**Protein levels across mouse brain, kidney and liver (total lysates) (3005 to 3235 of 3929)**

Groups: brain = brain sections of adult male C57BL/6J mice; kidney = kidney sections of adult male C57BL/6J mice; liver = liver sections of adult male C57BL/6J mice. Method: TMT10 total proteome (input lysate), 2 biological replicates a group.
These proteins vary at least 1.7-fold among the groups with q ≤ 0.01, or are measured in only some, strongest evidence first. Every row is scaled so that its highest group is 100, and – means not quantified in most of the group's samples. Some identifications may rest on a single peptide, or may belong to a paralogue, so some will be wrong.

| gene name | accession | protein | brain | kidney | liver |
| --- | --- | --- | --- | --- | --- |
| Abce1 | P61222 | ATP-binding cassette sub-family E member 1 | 47 | 52 | 100 |
| Txn | P10639 | Thioredoxin | 43 | 97 | 100 |
| Nmral1 | D3YU12 | NmrA-like family domain-containing protein 1 | 100 | 42 | 58 |
| Rab6a | P35279 | Ras-related protein Rab-6A | 100 | 52 | 46 |
| Mtr | A6H5Y3 | Methionine synthase | 100 | 45 | 33 |
| Kif1c | E9Q9B0 | Kinesin-like protein KIF1C | 40 | 66 | 100 |
| Tcirg1 | Q9JHF5 | V-type proton ATPase subunit a | 41 | 65 | 100 |
| Acad9 | Q8JZN5 | Complex I assembly factor ACAD9, mitochondrial | 43 | 100 | 56 |
| Card11 | Q8CIS0 | Caspase recruitment domain-containing protein 11 | 34 | 62 | 100 |
| Daam1 | Q8BPM0 | Disheveled-associated activator of morphogenesis 1 | 100 | 45 | 52 |
| Anxa6 | F8WIT2 | Annexin | 51 | 46 | 100 |
| Rpl27 | P61358 | Large ribosomal subunit protein eL27 | 44 | 73 | 100 |
| Rab5c | P35278 | Ras-related protein Rab-5C | 59 | 100 | 44 |
| Cdc42bpa | D3YYN8 | Serine/threonine-protein kinase MRCK alpha | 100 | 42 | 53 |
| C2cd2l | Q80X80 | Phospholipid transfer protein C2CD2L | 100 | 90 | 46 |
| Nwd2 | Q6P5U7 | NACHT and WD repeat domain-containing protein 2 | 100 | 30 | 53 |
| Zyg11b | Q3UFS0 | Protein zyg-11 homolog B | 100 | 45 | 47 |
| Ciao2a | Q9DCL2 | Cytosolic iron-sulfur assembly component 2A | 34 | 100 | 91 |
| Epb41l2 | O70318 | Band 4.1-like protein 2 | 100 | 54 | 46 |
| Zfp512b | B7ZCR6 | Protein Zfp512b | 37 | 39 | 100 |
| Wdr43 | Q6ZQL4 | WD repeat-containing protein 43 | 41 | 76 | 100 |
| Csnk1g3 | Q8C4X2 | Casein kinase I isoform gamma-3 | 100 | 51 | 34 |
| Igf2r | Q07113 | Cation-independent mannose-6-phosphate receptor | 44 | 100 | 61 |
| H2-Q10 | P01898 | H-2 class I histocompatibility antigen, Q10 alpha chain | 38 | 70 | 100 |
| Pacsin2 | Q3TDA7 | Protein kinase C and casein kinase substrate in neurons 2, isoform CRA_a | 45 | 100 | 59 |
| Cops4 | O88544 | COP9 signalosome complex subunit 4 | 100 | 46 | 53 |
| Uggt1 | Q6P5E4 | UDP-glucose:glycoprotein glucosyltransferase 1 | 47 | 53 | 100 |
| Fdxr | Q61578 | NADPH:adrenodoxin oxidoreductase, mitochondrial | 45 | 73 | 100 |
| Ogfod1 | D3YTU2 | Prolyl 3-hydroxylase OGFOD1 | 100 | 39 | 48 |
| Gcsh | Q91WK5 | Glycine cleavage system H protein, mitochondrial | 33 | 78 | 100 |
| Drg1 | P32233 | Developmentally-regulated GTP-binding protein 1 | 39 | 47 | 100 |
| Galnt1 | O08912 | Polypeptide N-acetylgalactosaminyltransferase 1 | 41 | 100 | 46 |
| Tmem33 | A0A0R4J1Z3 | Transmembrane protein 33 | 40 | 56 | 100 |
| Dgkd | E9PUQ8 | Diacylglycerol kinase delta | 100 | 52 | 43 |
| Ddx46 | Q569Z5 | Probable ATP-dependent RNA helicase DDX46 | 43 | 100 | 76 |
| Gpd2 | Q64521 | Glycerol-3-phosphate dehydrogenase, mitochondrial | 100 | 56 | 46 |
| P18528 | P18528 | Ig heavy chain V region 6.96 | 35 | 73 | 100 |
| Ncoa7 | Q6DFV7 | Nuclear receptor coactivator 7 | 100 | 97 | 34 |
| Glb1 | P23780 | Beta-galactosidase | 39 | 100 | 52 |
| F13b | Q07968 | Coagulation factor XIII B chain | 35 | 91 | 100 |
| Fkbp5 | Q4FJN2 | FK506 binding protein 5 | 46 | 100 | 68 |
| Mtss1 | G3X9H7 | Metastasis suppressor 1, isoform CRA_e | 100 | 46 | 100 |
| Ap3s2 | Q8BSZ2 | AP-3 complex subunit sigma-2 | 100 | 60 | 38 |
| Armc10 | D3Z5T2 | Armadillo repeat-containing protein 10 | 100 | 71 | 39 |
| Fuca1 | Q99LJ1 | Tissue alpha-L-fucosidase | 41 | 100 | 34 |
| Cept1 | Q8BGS7 | Choline/ethanolaminephosphotransferase 1 | 47 | 41 | 100 |
| Vps39 | Q8R5L3 | Vam6/Vps39-like protein | 38 | 92 | 100 |
| Eif2ak2 | Q03963 | Interferon-induced, double-stranded RNA-activated protein kinase | 36 | 59 | 100 |
| Relch | E9QM90 | Protein 2310035C23Rik | 100 | 43 | 47 |
| Plpp1 | Q61469 | Phospholipid phosphatase 1 | 36 | 100 | 40 |
| Ctnnd1 | D3Z2H2 | Catenin delta-1 | 48 | 100 | 93 |
| Wars1 | P32921 | Tryptophan--tRNA ligase, cytoplasmic | 100 | 45 | 48 |
| Samm50 | Q8BGH2 | Sorting and assembly machinery component 50 homolog | 67 | 100 | 46 |
| Manf | Q9CXI5 | Mesencephalic astrocyte-derived neurotrophic factor | 58 | 33 | 100 |
| Actbl2 | Q8BFZ3 | Beta-actin-like protein 2 | 100 | 76 | 36 |
| Pld4 | Q8BG07 | 5'-3' exonuclease PLD4 | 38 | 50 | 100 |
| Hnrnph1 | O35737 | Heterogeneous nuclear ribonucleoprotein H | 100 | 77 | 45 |
| Zc3h18 | G3X8T2 | RIKEN cDNA 5830416A07, isoform CRA_c | 41 | 65 | 100 |
| Eef1b | O70251 | Elongation factor 1-beta | 40 | 38 | 100 |
| Cdipt | A0A0U1RP13 | CDP-diacylglycerol--inositol 3-phosphatidyltransferase | 100 | 50 | 47 |
| Arhgap23 | B1AQY2 | Rho GTPase-activating protein 23 | 100 | 39 | 41 |
| Slc33a1 | Q99J27 | Acetyl-coenzyme A transporter 1 | 40 | 100 | 88 |
| Slc7a6os | Q7TPE5 | Probable RNA polymerase II nuclear localization protein SLC7A6OS | 34 | 68 | 100 |
| Chgb | P16014 | Secretogranin-1 | 100 | 30 | 50 |
| Dbi | P31786 | Acyl-CoA-binding protein | 42 | 53 | 100 |
| Aqp9 | D3YYD6 | Aquaporin-9 | 43 | 36 | 100 |
| Rtn4ip1 | A0A0R4J0S3 | Reticulon 4 interacting protein 1 | 43 | 100 | 66 |
| Slc25a42 | Q8R0Y8 | Mitochondrial coenzyme A transporter SLC25A42 | 43 | 100 | 98 |
| Hgfac | Q545J3 | Hepatocyte growth factor activator | 36 | 58 | 100 |
| Arpin | Q9D0A3 | Arpin | 100 | 69 | 42 |
| Ganab | Q8BHN3 | Neutral alpha-glucosidase AB | 47 | 65 | 100 |
| Ptgs1 | P22437 | Prostaglandin G/H synthase 1 | 44 | 96 | 100 |
| Coro1c | Q9WUM4 | Coronin-1C | 100 | 50 | 43 |
| Rasal2 | D3YUS5 | Protein Rasal2 | 100 | 42 | 40 |
| Eif3l | Q8QZY1 | Eukaryotic translation initiation factor 3 subunit L | 47 | 56 | 100 |
| Cdh5 | P55284 | Cadherin-5 | 45 | 100 | 68 |
| Hist2h2aa1 | B2RWH3 | Histone H2A | 37 | 100 | 38 |
| Alg5 | Q9DB25 | Dolichyl-phosphate beta-glucosyltransferase | 42 | 69 | 100 |
| Htra1 | Q9R118 | Serine protease HTRA1 | 100 | 77 | 36 |
| Pdzd8 | B9EJ80 | PDZ domain-containing protein 8 | 100 | 48 | 38 |
| Unc5a | Q8K1S4 | Netrin receptor UNC5A | 100 | 37 | 59 |
| Fn3k | Q9ER35 | Fructosamine-3-kinase | 100 | 45 | 63 |
| Mybbp1a | Q3U2W2 | MYB binding protein (P160) 1a, isoform CRA_b | 40 | 56 | 100 |
| Grik3 | B1AS29 | Glutamate receptor ionotropic, kainate 3 | 100 | 51 | 40 |
| Chrm3 | Q542R4 | Muscarinic acetylcholine receptor | 100 | 32 | 34 |
| Dennd4c | A6H8H2 | DENN domain-containing protein 4C | 43 | 84 | 100 |
| Ipo5 | Q8BKC5 | Importin-5 | 100 | 45 | 62 |
| Trappc11 | B2RXC1 | Trafficking protein particle complex subunit 11 | 100 | 41 | 43 |
| Nudt12 | Q9DCN1 | NAD-capped RNA hydrolase NUDT12 | 39 | 90 | 100 |
| Abcb6 | Q9DC29 | ATP-binding cassette sub-family B member 6 | 42 | 100 | 94 |
| Serpina3n | G3X8T9 | Serine (Or cysteine) peptidase inhibitor, clade A, member 3N, isoform CRA_a | 31 | 61 | 100 |
| Nploc4 | P60670 | Nuclear protein localization protein 4 homolog | 49 | 41 | 100 |
| Mycbp2 | Q7TPH6 | E3 ubiquitin-protein ligase MYCBP2 | 100 | 58 | 44 |
| Pdpk1 | F2Z3X6 | 3-phosphoinositide-dependent protein kinase 1 | 100 | 43 | 48 |
| Tp53bp1 | P70399 | TP53-binding protein 1 | 100 | 47 | 40 |
| Rit2 | P70425 | GTP-binding protein Rit2 | 100 | 36 | 44 |
| Qars1 | Q8BML9 | Glutamine--tRNA ligase | 47 | 65 | 100 |
| Hspd1 | P63038 | 60 kDa heat shock protein, mitochondrial | 48 | 100 | 88 |
| Hspa12b | Q9CZJ2 | Heat shock 70 kDa protein 12B | 95 | 100 | 47 |
| Stx6 | A0A0A6YXG0 | Syntaxin-6 | 100 | 57 | 42 |
| Ppm1k | B9EHW0 | Protein phosphatase 1K (PP2C domain containing) | 51 | 40 | 100 |
| Alas1 | A0A0R4J0X2 | 5-aminolevulinate synthase | 38 | 76 | 100 |
| Ndufs8 | Q5M9P5 | NADH dehydrogenase (Ubiquinone) Fe-S protein 8 | 86 | 100 | 39 |
| Apool | Q78IK4 | MICOS complex subunit Mic27 | 42 | 100 | 78 |
| Cd2ap | Q9JLQ0 | CD2-associated protein | 36 | 100 | 59 |
| Pja1 | O55176 | E3 ubiquitin-protein ligase Praja-1 | 100 | 32 | 38 |
| Cfap20 | Q8BTU1 | Cilia- and flagella-associated protein 20 | 100 | 77 | 40 |
| Ptgr1 | Q91YR9 | Prostaglandin reductase 1 | 37 | 100 | 71 |
| Mesd | Q9ERE7 | LRP chaperone MESD | 47 | 87 | 100 |
| Tmem223 | Q9CQE2 | Transmembrane protein 223 | 38 | 100 | 46 |
| Tmx3 | Q8BXZ1 | Protein disulfide-isomerase TMX3 | 100 | 54 | 47 |
| Sptlc2 | P97363 | Serine palmitoyltransferase 2 | 41 | 100 | 61 |
| Pik3c2a | F8VPL2 | Phosphatidylinositol 4-phosphate 3-kinase C2 domain-containing subunit alpha | 47 | 100 | 86 |
| Dglucy | E9QMK9 | Protein 9030617O03Rik | 43 | 100 | 56 |
| F11r | O88792 | Junctional adhesion molecule A | 37 | 100 | 86 |
| Micu1 | Q8VCX5 | Calcium uptake protein 1, mitochondrial | 100 | 50 | 45 |
| Usp5 | P56399 | Ubiquitin carboxyl-terminal hydrolase 5 | 100 | 52 | 47 |
| Eri3 | Q8C460 | ERI1 exoribonuclease 3 | 100 | 49 | 33 |
| Sfxn1 | Q99JR1 | Sideroflexin-1 | 45 | 100 | 56 |
| Nell2 | Q61220 | Protein kinase C-binding protein NELL2 | 100 | 32 | 44 |
| Scaper | F8VQ70 | Protein Scaper | 100 | 43 | 40 |
| Aqp11 | A0A0X1KG63 | Aquaporin-11 | 32 | 96 | 100 |
| Fhod3 | Q76LL6 | FH1/FH2 domain-containing protein 3 | 87 | 100 | 31 |
| Gstm2 | P15626 | Glutathione S-transferase Mu 2 | 32 | 100 | 92 |
| Ppm1a | P49443 | Protein phosphatase 1A | 100 | 46 | 70 |
| Lpin1 | A0A0R4J0V3 | Phosphatidate phosphatase LPIN1 | 45 | 54 | 100 |
| Nmt2 | A2AJH3 | Glycylpeptide N-tetradecanoyltransferase | 100 | 32 | 87 |
| Sipa1l3 | G3X9J0 | Signal-induced proliferation-associated 1-like protein 3 | 67 | 100 | 39 |
| Dcaf7 | P61963 | DDB1- and CUL4-associated factor 7 | 100 | 45 | 49 |
| Etfa | Q99LC5 | Electron transfer flavoprotein subunit alpha, mitochondrial | 44 | 100 | 97 |
| Fcho2 | F6RG68 | F-BAR domain only protein 2 | 43 | 100 | 61 |
| Pdxk | Q8K183 | Pyridoxal kinase | 100 | 50 | 48 |
| Tmem119 | Q8R138 | Transmembrane protein 119 | 58 | 100 | 40 |
| Sec13 | Q9D1M0 | Protein SEC13 homolog | 38 | 51 | 100 |
| Gnas | P63094 | Guanine nucleotide-binding protein G(s) subunit alpha isoforms short | 100 | 80 | 45 |
| Slc25a19 | Q9DAM5 | Mitochondrial thiamine pyrophosphate carrier | 67 | 100 | 45 |
| Pgm2 | Q7TSV4 | Phosphopentomutase | 48 | 100 | 64 |
| Them4 | Q3UUI3 | Acyl-coenzyme A thioesterase THEM4 | 100 | 48 | 45 |
| Mtmr1 | I7HJQ9 | Myotubularin-related protein 1 | 100 | 58 | 46 |
| Efemp1 | Q8BPB5 | EGF-containing fibulin-like extracellular matrix protein 1 | 34 | 100 | 35 |
| Agpat5 | Q9D1E8 | 1-acyl-sn-glycerol-3-phosphate acyltransferase epsilon | 100 | 57 | 40 |
| Wdr1 | O88342 | WD repeat-containing protein 1 | 100 | 66 | 45 |
| Nadk2 | Q8C5H8 | NAD kinase 2, mitochondrial | 43 | 72 | 100 |
| P4ha1 | Q60715 | Prolyl 4-hydroxylase subunit alpha-1 | 40 | 100 | 53 |
| Mup7 | L7MUC7 | Protein Mup7 | 48 | 34 | 100 |
| Hspa4 | Q3U2G2 | Heat shock 70 kDa protein 4 | 100 | 48 | 60 |
| Tfrc | Q542D9 | Transferrin receptor protein 1 | 100 | 68 | 47 |
| Plekha5 | A0A0N4SWD7 | Protein Plekha5 | 100 | 55 | 43 |
| Preb | Q3UAP1 | Prolactin regulatory element binding, isoform CRA_c | 46 | 60 | 100 |
| Ciao1 | G3UYR5 | Probable cytosolic iron-sulfur protein assembly protein CIAO1 | 43 | 100 | 84 |
| Cpb2 | Q9JHH6 | Carboxypeptidase B2 | 40 | 81 | 100 |
| Actn4 | E9Q2W9 | Alpha-actinin-4 | 46 | 100 | 82 |
| Dyrk1a | A1L341 | Dual-specificity tyrosine-phosphorylation-regulated kinase 1A | 100 | 38 | 39 |
| Cybb | Q3U6G0 | Cytochrome b-245 heavy chain | 39 | 55 | 100 |
| Dock4 | P59764 | Dedicator of cytokinesis protein 4 | 100 | 47 | 51 |
| Odr4 | A0A0A0MQB0 | Protein BC003331 | 46 | 100 | 100 |
| Sdc2 | P43407 | Syndecan-2 | 51 | 100 | 43 |
| Eif3e | P60229 | Eukaryotic translation initiation factor 3 subunit E | 48 | 58 | 100 |
| Exoc8 | Q6PGF7 | Exocyst complex component 8 | 100 | 60 | 47 |
| Myh14 | K3W4R2 | Myosin-14 | 70 | 100 | 47 |
| Lclat1 | B0V2Q7 | Lclat1 protein | 47 | 92 | 100 |
| Dhx58 | Q99J87 | ATP-dependent RNA helicase DHX58 | 40 | 37 | 100 |
| Als2 | Q920R0 | Alsin | 65 | 46 | 100 |
| Ndufv1 | D3YUM1 | NADH dehydrogenase [ubiquinone] flavoprotein 1, mitochondrial | 70 | 100 | 46 |
| Sptb | Q3UGX2 | Spectrin beta 1 | 100 | 46 | 50 |
| Psmd6 | Q99JI4 | 26S proteasome non-ATPase regulatory subunit 6 | 56 | 45 | 100 |
| Cyb5r1 | Q9DB73 | NADH-cytochrome b5 reductase 1 | 100 | 64 | 42 |
| Kifap3 | P70188 | Kinesin-associated protein 3 | 100 | 60 | 38 |
| Ibtk | Q6ZPR6 | Inhibitor of Bruton tyrosine kinase | 32 | 40 | 100 |
| Creld1 | A8C1T7 | Cysteine-rich with EGF-like domain protein 1 | 98 | 45 | 100 |
| Ppfibp1 | Q8C8U0 | Liprin-beta-1 | 35 | 100 | 54 |
| Ogdh | Q60597 | 2-oxoglutarate dehydrogenase complex component E1 | 50 | 100 | 41 |
| Rps14 | P62264 | Small ribosomal subunit protein uS11 | 41 | 60 | 100 |
| Arhgap35 | B2RTN5 | Glucocorticoid receptor DNA binding factor 1 | 100 | 47 | 55 |
| Kifbp | Q6ZPU9 | KIF-binding protein | 100 | 39 | 44 |
| Psmd12 | Q9D8W5 | 26S proteasome non-ATPase regulatory subunit 12 | 58 | 47 | 100 |
| Dipk2a | Q3USZ8 | Divergent protein kinase domain 2A | 67 | 38 | 100 |
| Ptprd | Q64487 | Receptor-type tyrosine-protein phosphatase delta | 100 | 43 | 52 |
| Eloa | Q8CB77 | Elongin-A | 47 | 66 | 100 |
| Arhgap32 | Q811P8 | Rho GTPase-activating protein 32 | 100 | 59 | 44 |
| Pld3 | O35405 | 5'-3' exonuclease PLD3 | 100 | 47 | 45 |
| C1s1 | E9Q6C2 | Protein C1s1 | 39 | 59 | 100 |
| Tm9sf3 | Q9ET30 | Transmembrane 9 superfamily member 3 | 48 | 100 | 90 |
| Pex26 | Q8BGI5 | Peroxisome assembly protein 26 | 35 | 100 | 96 |
| Gpr180 | Q8BPS4 | Integral membrane protein GPR180 | 46 | 56 | 100 |
| C8b | Q8BH35 | Complement component C8 beta chain | 42 | 77 | 100 |
| Rab8a | P55258 | Ras-related protein Rab-8A | 47 | 100 | 64 |
| Eif5a | A0A0A0MQM0 | Eukaryotic translation initiation factor 5A | 43 | 81 | 100 |
| Klhdc4 | G3UZ63 | Kelch domain-containing protein 4 | 43 | 90 | 100 |
| Gfm1 | Q8K0D5 | Elongation factor G, mitochondrial | 46 | 100 | 72 |
| Stk38l | Q7TSE6 | Serine/threonine-protein kinase 38-like | 100 | 38 | 57 |
| Tsc1 | Q9EP53 | Hamartin | 100 | 46 | 46 |
| Magi1 | E9PZ12 | Membrane-associated guanylate kinase, WW and PDZ domain-containing protein 1 | 100 | 44 | 63 |
| Ighv1-31 | A0A075B5V1 | Protein Ighv1-31 | 38 | 100 | 100 |
| Uba1 | B9EHN0 | Ubiquitin-activating enzyme E1, Chr X | 100 | 48 | 63 |
| Pip5k1a | D3YUY3 | Phosphatidylinositol 4-phosphate 5-kinase type-1 alpha | 100 | 40 | 49 |
| Memo1 | Q91VH6 | Protein MEMO1 | 46 | 87 | 100 |
| Rnf213 | A0A171EBL2 | E3 ubiquitin-protein ligase RNF213 | 48 | 61 | 100 |
| Gna13 | P27601 | Guanine nucleotide-binding protein subunit alpha-13 | 100 | 74 | 41 |
| Robo2 | E9PYK2 | Roundabout homolog 2 | 100 | 39 | 35 |
| Tnpo1 | Q8BFY9 | Transportin-1 | 44 | 63 | 100 |
| Nceh1 | Q8BLF1 | Neutral cholesterol ester hydrolase 1 | 61 | 100 | 45 |
| Tmcc1 | A0A0N4SWB9 | Transmembrane and coiled-coil domains protein 1 | 100 | 34 | 82 |
| Nktr | P30415 | NK-tumor recognition protein | 35 | 100 | 65 |
| Copz1 | P61924 | Coatomer subunit zeta-1 | 41 | 51 | 100 |
| Camk1 | Q3UY68 | Calcium/calmodulin-dependent protein kinase I | 100 | 45 | 43 |
| Cdo1 | P60334 | Cysteine dioxygenase type 1 | 41 | 43 | 100 |
| Poldip2 | Q91VA6 | Polymerase delta-interacting protein 2 | 46 | 96 | 100 |
| Espl1 | P60330 | Separin | 100 | 59 | 42 |
| Sec22b | O08547 | Vesicle-trafficking protein SEC22b | 100 | 48 | 97 |
| Serinc1 | A9CLV6 | Axotomy induced glycoprotein 2 | 100 | 40 | 41 |
| Pdlim5 | Q8CI51 | PDZ and LIM domain protein 5 | 42 | 85 | 100 |
| Eif3c | Q8R1B4 | Eukaryotic translation initiation factor 3 subunit C | 46 | 100 | 96 |
| Zer1 | Q80ZJ6 | Protein zer-1 homolog | 100 | 38 | 51 |
| Plgrkt | Q9D3P8 | Plasminogen receptor (KT) | 100 | 55 | 35 |
| Emc4 | Q9CZX9 | ER membrane protein complex subunit 4 | 45 | 60 | 100 |
| Lnpk | Q7TQ95 | Endoplasmic reticulum junction formation protein lunapark | 100 | 42 | 64 |
| Sgta | Q8BJU0 | Small glutamine-rich tetratricopeptide repeat-containing protein alpha | 100 | 37 | 42 |
| Agfg1 | A0A087WNV1 | Arf-GAP domain and FG repeat-containing protein 1 | 100 | 58 | 40 |
| Lmcd1 | Q3TVW6 | LIM and cysteine-rich domains 1 | 43 | 100 | 33 |
| Ivns1abp | Q920Q8 | Influenza virus NS1A-binding protein homolog | 45 | 100 | 70 |
| Psma4 | Q9R1P0 | Proteasome subunit alpha type-4 | 56 | 44 | 100 |
| Mfsd4b3 | Q3UN21 | Sodium-dependent glucose transporter 1C | – | 36 | 100 |
| Ctsa | G3X8T3 | Carboxypeptidase | 42 | 100 | 97 |
| Jakmip1 | D3Z4U5 | Janus kinase and microtubule-interacting protein 1 | 100 | 35 | 36 |
| Nudcd1 | Q6PIP5 | NudC domain-containing protein 1 | 91 | 49 | 100 |
| Abcc1 | A5D6P3 | ATP-binding cassette, sub-family C (CFTR/MRP), member 1 | 38 | 100 | 45 |
| Srp54 | P14576 | Signal recognition particle subunit SRP54 | 47 | 60 | 100 |
| Exoc2 | Q9D4H1 | Exocyst complex component 2 | 100 | 63 | 48 |
| Ankib1 | A0A0G2JEA0 | Ankyrin repeat and IBR domain-containing protein 1 | 100 | 92 | 40 |
| Tmem143 | G3X9F4 | Transmembrane protein 143 | 74 | 100 | 38 |